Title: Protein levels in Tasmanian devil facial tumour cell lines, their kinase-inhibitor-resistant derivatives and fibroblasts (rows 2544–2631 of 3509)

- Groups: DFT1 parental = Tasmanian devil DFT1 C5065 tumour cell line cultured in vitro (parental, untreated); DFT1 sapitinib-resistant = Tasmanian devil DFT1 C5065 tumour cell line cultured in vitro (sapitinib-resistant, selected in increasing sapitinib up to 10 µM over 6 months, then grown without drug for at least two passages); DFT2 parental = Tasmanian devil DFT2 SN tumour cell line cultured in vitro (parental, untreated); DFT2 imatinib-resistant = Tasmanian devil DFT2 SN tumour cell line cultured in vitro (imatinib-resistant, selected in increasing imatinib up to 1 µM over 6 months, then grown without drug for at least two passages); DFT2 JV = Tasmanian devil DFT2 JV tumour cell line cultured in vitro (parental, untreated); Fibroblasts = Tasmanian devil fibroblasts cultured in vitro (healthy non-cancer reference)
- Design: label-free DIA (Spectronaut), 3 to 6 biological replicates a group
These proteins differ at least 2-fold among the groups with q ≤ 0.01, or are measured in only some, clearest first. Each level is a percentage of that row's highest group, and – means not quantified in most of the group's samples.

gene,description,DFT1 parental,DFT1 sapitinib-resistant,DFT2 parental,DFT2 imatinib-resistant,DFT2 JV,Fibroblasts
RALB,RAS like proto-oncogene B,43,47,100,92,75,43
NDRG1,N-myc downstream regulated 1,74,35,71,100,84,46
PXDNL,Peroxidasin like,63,100,37,39,39,29
PPP2R1B,Protein phosphatase 2 scaffold subunit Abeta,53,56,55,69,46,100
RDH13,Retinol dehydrogenase 13,100,68,55,77,61,42
PARP2,Poly [ADP-ribose] polymerase,59,46,100,99,72,64
USP36,Ubiquitin specific peptidase 36,50,41,67,100,76,48
ASS1,Argininosuccinate synthase,100,30,–,–,–,–
ATP23,Mitochondrial inner membrane protease ATP23,100,98,47,54,53,60
RAB38,Ras-related protein Rab,72,100,25,70,91,52
MYL1,Myosin light chain 1,18,46,25,20,88,100
SPEN,Spen family transcriptional repressor,71,72,92,100,87,43
PI4K2A,Phosphatidylinositol 4-kinase type 2,97,100,74,73,83,48
ACAA2,Acetyl-CoA acyltransferase 2,100,81,47,52,50,62
HTATSF1,RRM domain-containing protein,100,75,61,64,68,36
METAP2,Methionine aminopeptidase 2,28,41,39,68,41,100
WBP4,WW domain binding protein 4,100,65,74,82,47,29
SH3GL1,"SH3 domain containing GRB2 like 1, endophilin A2",47,52,95,75,93,100
JAK1,Tyrosine-protein kinase,84,100,47,56,66,59
MAP3K5,mitogen-activated protein kinase kinase kinase,59,100,23,42,40,54
ATE1,Arginyl-tRNA--protein transferase 1,60,56,71,100,63,45
LOXL3,Lysyl oxidase homolog,26,100,49,44,61,63
LOC100920800,Protein HIRA,54,48,86,100,88,51
SSR3,Translocon-associated protein subunit gamma,52,52,40,40,38,100
C1H5orf22,CE022 protein,100,98,49,60,57,47
EDRF1,Erythroid differentiation regulatory factor 1,94,100,48,67,52,52
TLNRD1,Talin rod domain containing 1,100,78,28,43,68,37
SPATA5L1,Spermatogenesis associated 5 like 1,46,46,83,70,73,100
MRPL4,Mitochondrial ribosomal protein L4,50,53,97,100,99,67
HPS5,Hermansky-Pudlak syndrome 5 protein homolog,61,100,68,62,72,40
MAP3K11,mitogen-activated protein kinase kinase kinase,34,40,100,59,83,60
LOC100932781,Hypoxanthine phosphoribosyltransferase,85,100,38,35,40,56
ASAP3,"ArfGAP with SH3 domain, ankyrin repeat and PH domain 3",19,68,100,75,84,–
C6orf120,Chromosome 6 open reading frame 120,37,43,44,46,38,100
MAN2C1,alpha-mannosidase,51,48,61,41,59,100
KCTD15,Potassium channel tetramerization domain containing 15,100,80,47,46,64,35
TWF2,Twinfilin actin binding protein 2,71,78,76,48,79,100
MRPL27,Mitochondrial ribosomal protein L27,50,46,97,100,77,80
NDUFB10,NADH dehydrogenase [ubiquinone] 1 beta subcomplex subunit 10,28,38,100,63,82,99
KANK1,Uncharacterized protein,44,53,90,100,70,41
ATG14,Autophagy related 14,95,100,52,65,61,34
ND1,NADH-ubiquinone oxidoreductase chain 1,49,53,100,98,92,97
SCCPDH,Saccharopine dehydrogenase (putative),69,84,89,100,95,48
MTX3,Metaxin 3,100,89,53,49,54,52
ANGEL2,Angel homolog 2,100,78,43,44,50,66
KIAA0930,KIAA0930,95,100,62,27,48,59
ANKS3,Ankyrin repeat and sterile alpha motif domain containing 3,–,34,73,78,90,100
OTUD7B,ubiquitinyl hydrolase 1,35,40,100,82,55,59
SLC50A1,Sugar transporter SWEET1,44,38,32,–,43,100
MRPL14,Mitochondrial ribosomal protein L14,40,48,87,84,100,66
VCAN,Versican,–,–,22,43,100,43
SLC12A7,Solute carrier family 12 member 7,38,36,28,34,37,100
RSF1,Remodeling and spacing factor 1,100,85,82,73,70,45
BAG2,BAG cochaperone 2,43,50,69,62,70,100
SEC61A2,SEC61 translocon subunit alpha 2,55,55,53,46,58,100
FANCD2,FA complementation group D2,29,48,76,69,100,22
MYH7,Myosin heavy chain 7,29,29,51,41,68,100
SLC35B4,Solute carrier family 35 member B4,100,99,46,47,40,53
TMX4,Thioredoxin domain-containing protein,86,66,67,46,94,100
DDX17,RNA helicase,100,72,60,70,68,43
LOC105750091,Transferrin-like domain-containing protein,–,–,29,–,–,100
SNX17,Sorting nexin-17,47,66,100,94,81,93
APMAP,Adipocyte plasma membrane-associated protein,46,35,50,45,72,100
SHOC2,SHOC2 leucine rich repeat scaffold protein,90,100,52,54,56,48
CLDND1,Claudin domain containing 1,39,44,53,76,58,100
AP4S1,AP complex subunit sigma,92,100,41,43,66,74
DMWD,"DM1 locus, WD repeat containing",–,–,39,–,25,100
PARK7,protein deglycase,100,90,90,82,71,42
TBC1D2B,TBC1 domain family member 2B,39,38,35,48,43,100
TEX264,"Testis expressed 264, ER-phagy receptor",41,50,69,54,66,100
ABCC4,ATP binding cassette subfamily C member 4,47,36,42,31,55,100
MRPL28,Large ribosomal subunit protein bL28m,38,42,100,91,74,56
PANK2,Pantothenate kinase 2,92,100,91,89,92,46
PARP1,Poly [ADP-ribose] polymerase,88,91,87,100,81,42
RAPGEF1,Rap guanine nucleotide exchange factor 1,45,50,100,86,68,88
ITSN1,Intersectin 1,42,53,79,73,89,100
TACC1,Transforming acidic coiled-coil containing protein 1,57,66,94,100,81,48
ZNF346,Zinc finger protein 346,56,64,100,85,97,43
TMEM127,Transmembrane protein 127,21,59,36,99,42,100
SLC35D1,Solute carrier family 35 member D1,30,21,34,25,–,100
PCMTD1,Protein-L-isoaspartate (D-aspartate) O-methyltransferase domain containing 1,90,100,53,56,61,43
CADPS,Calcium dependent secretion activator,–,–,51,42,100,–
ARHGAP39,Rho GTPase activating protein 39,100,96,45,38,64,63
EFHD1,EF-hand domain-containing protein,37,43,72,70,100,29
BRD3,Bromodomain containing 3,52,49,100,89,85,68
AKAP11,A-kinase anchoring protein 11,49,63,100,96,91,93
ADGRL2,Adhesion G protein-coupled receptor L2,44,45,68,87,100,72
ATP6V1E1,ATPase H+ transporting V1 subunit E1,66,100,64,49,62,97